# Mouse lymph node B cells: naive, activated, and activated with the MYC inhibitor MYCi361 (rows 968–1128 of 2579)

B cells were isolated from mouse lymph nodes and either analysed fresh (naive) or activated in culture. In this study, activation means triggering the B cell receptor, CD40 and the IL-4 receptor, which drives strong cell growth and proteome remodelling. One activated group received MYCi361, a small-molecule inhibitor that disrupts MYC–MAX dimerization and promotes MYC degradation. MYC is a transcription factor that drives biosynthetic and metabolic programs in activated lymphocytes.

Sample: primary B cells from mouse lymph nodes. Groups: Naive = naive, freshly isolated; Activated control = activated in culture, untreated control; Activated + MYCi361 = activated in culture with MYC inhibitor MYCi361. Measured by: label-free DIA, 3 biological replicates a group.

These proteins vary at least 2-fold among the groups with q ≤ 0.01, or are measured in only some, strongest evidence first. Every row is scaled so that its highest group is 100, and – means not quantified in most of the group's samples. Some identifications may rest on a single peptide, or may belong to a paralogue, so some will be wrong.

Atp5f1e (ATP synthase F(1) complex subunit epsilon, mitochondrial): Naive = 100, Activated control = 35, Activated + MYCi361 = 39; Trip10 (Cdc42-interacting protein 4): Naive = 26, Activated control = 83, Activated + MYCi361 = 100; Sipa1l1 (Signal-induced proliferation-associated 1-like protein 1): Naive = 100, Activated control = –, Activated + MYCi361 = 16; Ppib (Peptidyl-prolyl cis-trans isomerase B): Naive = 84, Activated control = 100, Activated + MYCi361 = 27; Naa50 (N-alpha-acetyltransferase 50): Naive = 35, Activated control = 100, Activated + MYCi361 = 65; Sigirr (Single Ig IL-1-related receptor): Naive = 100, Activated control = 29, Activated + MYCi361 = 34; Rps21 (Small ribosomal subunit protein eS21): Naive = 28, Activated control = 100, Activated + MYCi361 = 67; Lgals1 (Galectin-1): Naive = 100, Activated control = 32, Activated + MYCi361 = 47; Ormdl2 (ORM1-like protein 2): Naive = 28, Activated control = 100, Activated + MYCi361 = 75; Bst2 (Bone marrow stromal antigen 2): Naive = 12, Activated control = 68, Activated + MYCi361 = 100; Golgb1 (B2Golgb1 protein): Naive = 29, Activated control = 100, Activated + MYCi361 = 89; Plbd1 (Phospholipase B-like 1): Naive = 100, Activated control = 26, Activated + MYCi361 = 44; Rpl17 (Large ribosomal subunit protein uL22): Naive = 33, Activated control = 100, Activated + MYCi361 = 65; Papolg (Poly(A) polymerase gamma): Naive = 24, Activated control = 100, Activated + MYCi361 = 77; Eif3f (Eukaryotic translation initiation factor 3 subunit F): Naive = 34, Activated control = 100, Activated + MYCi361 = 73; Rpl37a (Large ribosomal subunit protein eL43): Naive = 100, Activated control = 22, Activated + MYCi361 = 47; Ogfod1 (Prolyl 3-hydroxylase OGFOD1): Naive = 30, Activated control = 100, Activated + MYCi361 = 89; Sri (Sorcin): Naive = 100, Activated control = 30, Activated + MYCi361 = 55; Cenpv (Centromere protein V): Naive = 100, Activated control = 25, Activated + MYCi361 = 30; Mccc2 (Methylcrotonoyl-CoA carboxylase beta chain, mitochondrial): Naive = 100, Activated control = 28, Activated + MYCi361 = 38; Mnt (Max-binding protein MNT): Naive = 14, Activated control = 27, Activated + MYCi361 = 100; Cblb (E3 ubiquitin-protein ligase CBL-B): Naive = 100, Activated control = 28, Activated + MYCi361 = 24; Hnrnpa1 (Heterogeneous nuclear ribonucleoprotein A1): Naive = 38, Activated control = 100, Activated + MYCi361 = 81; Mapk8 (Mitogen-activated protein kinase 8): Naive = 18, Activated control = 48, Activated + MYCi361 = 100; Cd38 (ADP-ribosyl cyclase/cyclic ADP-ribose hydrolase 1): Naive = 100, Activated control = 27, Activated + MYCi361 = 52; Trappc10 (Trafficking protein particle complex subunit 10): Naive = 100, Activated control = 28, Activated + MYCi361 = 35.
Tbcb (Tubulin-folding cofactor B): Naive = 35, Activated control = 100, Activated + MYCi361 = 76; Bcl11a (BCL11 transcription factor A): Naive = 100, Activated control = 37, Activated + MYCi361 = 30; Slc2a1 (Solute carrier family 2, facilitated glucose transporter member 1): Naive = 29, Activated control = 65, Activated + MYCi361 = 100; Esyt2 (Extended synaptotagmin-2): Naive = 100, Activated control = 32, Activated + MYCi361 = 68; Wdr77 (Methylosome protein WDR77): Naive = 32, Activated control = 100, Activated + MYCi361 = 66; Rpl11 (Large ribosomal subunit protein uL5): Naive = 35, Activated control = 100, Activated + MYCi361 = 68; Vars2 (Valine--tRNA ligase, mitochondrial): Naive = 100, Activated control = 26, Activated + MYCi361 = 38; Aldh2 (Aldehyde dehydrogenase, mitochondrial): Naive = 100, Activated control = 30, Activated + MYCi361 = 59; Usp1 (Ubiquitin carboxyl-terminal hydrolase 1): Naive = –, Activated control = 100, Activated + MYCi361 = 10; Ascc3 (Activating signal cointegrator 1 complex subunit 3): Naive = 36, Activated control = 100, Activated + MYCi361 = 84; Rrp12 (RRP12-like protein): Naive = 30, Activated control = 100, Activated + MYCi361 = 69; L3mbtl3 (Lethal(3)malignant brain tumor-like protein 3): Naive = 100, Activated control = 29, Activated + MYCi361 = 25; Cd180 (CD180 antigen): Naive = 100, Activated control = 34, Activated + MYCi361 = 42; Ccdc77 (Coiled-coil domain-containing protein 77): Naive = 100, Activated control = –, Activated + MYCi361 = 15; Rubcn (Run domain Beclin-1-interacting and cysteine-rich domain-containing protein): Naive = 100, Activated control = 23, Activated + MYCi361 = 37; Asb3 (Ankyrin repeat and SOCS box protein 3): Naive = 100, Activated control = 14, Activated + MYCi361 = 45; Fech (Ferrochelatase, mitochondrial): Naive = 100, Activated control = 30, Activated + MYCi361 = 62; Gars1 (Glycine--tRNA ligase): Naive = 38, Activated control = 69, Activated + MYCi361 = 100; Nsun2 (RNA cytosine C(5)-methyltransferase NSUN2): Naive = 35, Activated control = 100, Activated + MYCi361 = 71; Tnk2 (Activated CDC42 kinase 1): Naive = 100, Activated control = –, Activated + MYCi361 = 16; C7 (Complement component C7): Naive = 100, Activated control = –, Activated + MYCi361 = 21; Selenos (Selenoprotein S): Naive = 31, Activated control = 100, Activated + MYCi361 = 88; Marcksl1 (MARCKS-related protein): Naive = 34, Activated control = 100, Activated + MYCi361 = 68; Fam98a (Protein FAM98A): Naive = 28, Activated control = 100, Activated + MYCi361 = 58; Rpl19 (Large ribosomal subunit protein eL19): Naive = 33, Activated control = 100, Activated + MYCi361 = 70; Hsd17b7 (3-keto-steroid reductase/17-beta-hydroxysteroid dehydrogenase 7): Naive = 28, Activated control = 100, Activated + MYCi361 = 98.
Thg1l (Probable tRNA(His) guanylyltransferase): Naive = 31, Activated control = 100, Activated + MYCi361 = 91; Tbc1d31 (TBC1 domain family member 31): Naive = –, Activated control = 11, Activated + MYCi361 = 100; Fadd (FAS-associated death domain protein): Naive = 100, Activated control = 20, Activated + MYCi361 = 31; Hnrnph2 (Heterogeneous nuclear ribonucleoprotein H2): Naive = 100, Activated control = 34, Activated + MYCi361 = 46; Riok3 (Serine/threonine-protein kinase RIO3): Naive = 27, Activated control = 100, Activated + MYCi361 = 75; Naa25 (N-alpha-acetyltransferase 25, NatB auxiliary subunit): Naive = 32, Activated control = 100, Activated + MYCi361 = 72; Rrp9 (U3 small nucleolar RNA-interacting protein 2): Naive = 31, Activated control = 100, Activated + MYCi361 = 78; Adss2 (Adenylosuccinate synthetase isozyme 2): Naive = 33, Activated control = 100, Activated + MYCi361 = 74; Derl1 (Derlin-1): Naive = 31, Activated control = 69, Activated + MYCi361 = 100; Wdr43 (WD repeat-containing protein 43): Naive = 37, Activated control = 100, Activated + MYCi361 = 81; Bysl (Bystin): Naive = 33, Activated control = 100, Activated + MYCi361 = 68; Ube2e3 (Ubiquitin-conjugating enzyme E2 E3): Naive = 34, Activated control = 100, Activated + MYCi361 = 71; Metap1 (Methionine aminopeptidase 1): Naive = 34, Activated control = 100, Activated + MYCi361 = 72; Pde2a (cGMP-dependent 3',5'-cyclic phosphodiesterase): Naive = 100, Activated control = 29, Activated + MYCi361 = 48; Adcy7 (Adenylate cyclase type 7): Naive = 100, Activated control = 18, Activated + MYCi361 = 49; Coq4 (Ubiquinone biosynthesis protein COQ4 homolog, mitochondrial): Naive = 25, Activated control = 100, Activated + MYCi361 = 75; Tmem243 (A0A0G2Transmembrane protein 243, mitochondrial): Naive = 21, Activated control = 75, Activated + MYCi361 = 100; Ss18 (Protein SSXT): Naive = 19, Activated control = 79, Activated + MYCi361 = 100; Aebp2 (Zinc finger protein AEBP2): Naive = 25, Activated control = 100, Activated + MYCi361 = 58; Mrps18a (Large ribosomal subunit protein mL66): Naive = 24, Activated control = 100, Activated + MYCi361 = 64; Tasor2 (Protein TASOR 2): Naive = 23, Activated control = 100, Activated + MYCi361 = 72; Dus1l (tRNA-dihydrouridine(16/17) synthase [NAD(P)(+)]-like): Naive = 14, Activated control = 100, Activated + MYCi361 = 84; Tmco4 (Transmembrane and coiled-coil domain-containing protein 4): Naive = 100, Activated control = 14, Activated + MYCi361 = 14; Cmpk2 (UMP-CMP kinase 2, mitochondrial): Naive = 100, Activated control = 31, Activated + MYCi361 = 53; Ifi35 (Interferon-induced 35 kDa protein homolog): Naive = 100, Activated control = 31, Activated + MYCi361 = 33; Znf608 (Zinc finger protein 608): Naive = 27, Activated control = 80, Activated + MYCi361 = 100.
Rif1 (Telomere-associated protein RIF1): Naive = 100, Activated control = 45, Activated + MYCi361 = 25; Set (Protein SET): Naive = 38, Activated control = 100, Activated + MYCi361 = 78; Cst3 (Cystatin-C): Naive = 100, Activated control = 20, Activated + MYCi361 = 68; Eif3c (Eukaryotic translation initiation factor 3 subunit C): Naive = 37, Activated control = 100, Activated + MYCi361 = 72; Ech1 (Delta(3,5)-Delta(2,4)-dienoyl-CoA isomerase, mitochondrial): Naive = 100, Activated control = 32, Activated + MYCi361 = 41; Kctd14 (A0A0U1Potassium channel tetramerisation domain containing 14): Naive = 100, Activated control = 14, Activated + MYCi361 = 46; Mphosph10 (U3 small nucleolar ribonucleoprotein protein MPP10): Naive = 36, Activated control = 100, Activated + MYCi361 = 84; Cnrip1 (CB1 cannabinoid receptor-interacting protein 1): Naive = 30, Activated control = 100, Activated + MYCi361 = 98; Ceacam1 (Cell adhesion molecule CEACAM1): Naive = 100, Activated control = 27, Activated + MYCi361 = 44; Mtres1 (Mitochondrial transcription rescue factor 1): Naive = 100, Activated control = 27, Activated + MYCi361 = 29; Rpl7l1 (Large ribosomal subunit protein uL30-like 1): Naive = 35, Activated control = 100, Activated + MYCi361 = 69; Armh3 (Armadillo-like helical domain-containing protein 3): Naive = 100, Activated control = 27, Activated + MYCi361 = 30; Eif4g3 (Eukaryotic translation initiation factor 4 gamma 3): Naive = 37, Activated control = 100, Activated + MYCi361 = 74; Inf2 (Inverted formin-2): Naive = 23, Activated control = 100, Activated + MYCi361 = 60; Glrx3 (Glutaredoxin-3): Naive = 32, Activated control = 100, Activated + MYCi361 = 64; Tmed2 (Transmembrane emp24 domain-containing protein 2): Naive = 100, Activated control = 59, Activated + MYCi361 = 32; Aldh3a2 (Aldehyde dehydrogenase family 3 member A2): Naive = 100, Activated control = 33, Activated + MYCi361 = 60; Jpt1 (Jupiter microtubule associated homolog 1): Naive = 33, Activated control = 100, Activated + MYCi361 = 78; Neil1 (Endonuclease 8-like 1): Naive = 100, Activated control = 27, Activated + MYCi361 = 45; Slc7a6os (Probable RNA polymerase II nuclear localization protein SLC7A6OS): Naive = 28, Activated control = 100, Activated + MYCi361 = 67; Fkbp15 (FK506-binding protein 15): Naive = 100, Activated control = 37, Activated + MYCi361 = 45; Pus10 (tRNA pseudouridine synthase Pus10): Naive = 33, Activated control = 100, Activated + MYCi361 = 62; Pik3r2 (Phosphatidylinositol 3-kinase regulatory subunit beta): Naive = 100, Activated control = 25, Activated + MYCi361 = 27; Fxr2 (RNA-binding protein FXR2): Naive = 36, Activated control = 89, Activated + MYCi361 = 100; Card11 (Caspase recruitment domain-containing protein 11): Naive = 100, Activated control = 38, Activated + MYCi361 = 41; Osbpl5 (Oxysterol-binding protein-related protein 5): Naive = 100, Activated control = 31, Activated + MYCi361 = 41.
Asns (Asparagine synthetase [glutamine-hydrolyzing]): Naive = –, Activated control = 26, Activated + MYCi361 = 100; Atad1 (Outer mitochondrial transmembrane helix translocase): Naive = 35, Activated control = 93, Activated + MYCi361 = 100; Dcun1d5 (DCN1-like protein 5): Naive = 35, Activated control = 100, Activated + MYCi361 = 65; Oasl1 (2'-5'-oligoadenylate synthase-like protein 1): Naive = 100, Activated control = 31, Activated + MYCi361 = 37; Ccdc50 (Coiled-coil domain-containing protein 50): Naive = 36, Activated control = 100, Activated + MYCi361 = 55; Os9 (Protein OS-9): Naive = 32, Activated control = 100, Activated + MYCi361 = 75; Rbpj (Recombining binding protein suppressor of hairless): Naive = 36, Activated control = 100, Activated + MYCi361 = 87; Znf865 (Zinc finger protein 865): Naive = 100, Activated control = 25, Activated + MYCi361 = 55; Ybx1 (Y-box-binding protein 1): Naive = 30, Activated control = 100, Activated + MYCi361 = 57; Atxn2l (Ataxin-2-like protein): Naive = 38, Activated control = 100, Activated + MYCi361 = 93; Cep97 (Centrosomal protein of 97 kDa): Naive = 100, Activated control = –, Activated + MYCi361 = 11; Erg28 (Ergosterol biosynthetic protein 28 homolog): Naive = 31, Activated control = 85, Activated + MYCi361 = 100; Cdkal1 (Threonylcarbamoyladenosine tRNA methylthiotransferase): Naive = 24, Activated control = 100, Activated + MYCi361 = 56; Mzb1 (Marginal zone B- and B1-cell-specific protein): Naive = 100, Activated control = 56, Activated + MYCi361 = 31; Gigyf2 (GRB10-interacting GYF protein 2): Naive = 32, Activated control = 100, Activated + MYCi361 = 65; Strap (Serine-threonine kinase receptor-associated protein): Naive = 35, Activated control = 100, Activated + MYCi361 = 66; Rpl8 (Large ribosomal subunit protein uL2): Naive = 32, Activated control = 100, Activated + MYCi361 = 69; Wbp4 (WW domain-binding protein 4): Naive = 32, Activated control = 100, Activated + MYCi361 = 91; Aarsd1 (Alanyl-tRNA editing protein Aarsd1): Naive = 35, Activated control = 100, Activated + MYCi361 = 82; Rab11fip1 (Rab11 family-interacting protein 1): Naive = 26, Activated control = 92, Activated + MYCi361 = 100; Orc1 (Origin recognition complex subunit 1): Naive = –, Activated control = 100, Activated + MYCi361 = 15; Rad9a (Cell cycle checkpoint control protein RAD9A): Naive = 100, Activated control = 20, Activated + MYCi361 = 23; Eif3d (Eukaryotic translation initiation factor 3 subunit D): Naive = 36, Activated control = 100, Activated + MYCi361 = 67; Cmah (Cytidine monophosphate-N-acetylneuraminic acid hydroxylase): Naive = 100, Activated control = 31, Activated + MYCi361 = 57; Smpd2 (Sphingomyelin phosphodiesterase 2): Naive = 100, Activated control = 30, Activated + MYCi361 = 31; Ap5b1 (AP-5 complex subunit beta-1): Naive = 100, Activated control = 25, Activated + MYCi361 = 29.
Iah1 (Isoamyl acetate-hydrolyzing esterase 1 homolog): Naive = 100, Activated control = 33, Activated + MYCi361 = 48; Zfpl1 (Zinc finger protein-like 1): Naive = 100, Activated control = 31, Activated + MYCi361 = 30; Srr (Serine racemase): Naive = 100, Activated control = 17, Activated + MYCi361 = 46; Wdr47 (WD repeat-containing protein 47): Naive = 100, Activated control = –, Activated + MYCi361 = 19; Cbx8 (Chromobox protein homolog 8): Naive = 100, Activated control = 25, Activated + MYCi361 = 50; Agap3 (Arf-GAP with GTPase, ANK repeat and PH domain-containing protein 3): Naive = 32, Activated control = 97, Activated + MYCi361 = 100; Hmgb2 (High mobility group protein B2): Naive = 100, Activated control = 34, Activated + MYCi361 = 53; Setx (Probable helicase senataxin): Naive = 100, Activated control = 35, Activated + MYCi361 = 28; Slc1a4 (Neutral amino acid transporter A): Naive = –, Activated control = 26, Activated + MYCi361 = 100; Nle1 (Notchless protein homolog 1): Naive = 34, Activated control = 100, Activated + MYCi361 = 80; H2-Aa (H-2 class II histocompatibility antigen, A-B alpha chain): Naive = 30, Activated control = 100, Activated + MYCi361 = 83; Grhpr (Glyoxylate reductase/hydroxypyruvate reductase): Naive = 100, Activated control = 38, Activated + MYCi361 = 60; Utp14a (U3 small nucleolar RNA-associated protein 14 homolog A): Naive = 34, Activated control = 100, Activated + MYCi361 = 73; Rpl36 (Large ribosomal subunit protein eL36): Naive = 36, Activated control = 100, Activated + MYCi361 = 92; B3galt6 (Beta-1,3-galactosyltransferase 6): Naive = 33, Activated control = 94, Activated + MYCi361 = 100; Tent4b (Terminal nucleotidyltransferase 4B): Naive = 36, Activated control = 100, Activated + MYCi361 = 83; Atf7 (Cyclic AMP-dependent transcription factor ATF-7): Naive = 25, Activated control = 99, Activated + MYCi361 = 100; Atp2a2 (Sarcoplasmic/endoplasmic reticulum calcium ATPase 2): Naive = 32, Activated control = 100, Activated + MYCi361 = 69; Snrnp27 (U4/U6.U5 small nuclear ribonucleoprotein 27 kDa protein): Naive = 100, Activated control = 33, Activated + MYCi361 = 41; Rps16 (Small ribosomal subunit protein uS9): Naive = 32, Activated control = 100, Activated + MYCi361 = 65; Tubb2a (Tubulin beta-2A chain): Naive = 33, Activated control = 100, Activated + MYCi361 = 59; Dhrs1 (Dehydrogenase/reductase SDR family member 1): Naive = 100, Activated control = 34, Activated + MYCi361 = 46; Pdcd1 (Programmed cell death protein 1): Naive = –, Activated control = 100, Activated + MYCi361 = 15; Aatf (Protein AATF): Naive = 36, Activated control = 100, Activated + MYCi361 = 91; Ipo8 (Importin-8): Naive = 35, Activated control = 100, Activated + MYCi361 = 72; Q3TTL0 (Uncharacterized protein C3orf38 homolog): Naive = 17, Activated control = 100, Activated + MYCi361 = 48.
Eif1ax (Eukaryotic translation initiation factor 1A, X-chromosomal): Naive = 100, Activated control = 49, Activated + MYCi361 = 31; Nme1 (Nucleoside diphosphate kinase A): Naive = 38, Activated control = 100, Activated + MYCi361 = 76; Lsm12 (Protein LSM12): Naive = 32, Activated control = 100, Activated + MYCi361 = 72; Rcan1 (Calcipressin-1): Naive = –, Activated control = 100, Activated + MYCi361 = 17; Tmem63a (Mechanosensitive cation channel TMEM63A): Naive = 100, Activated control = 21, Activated + MYCi361 = 27.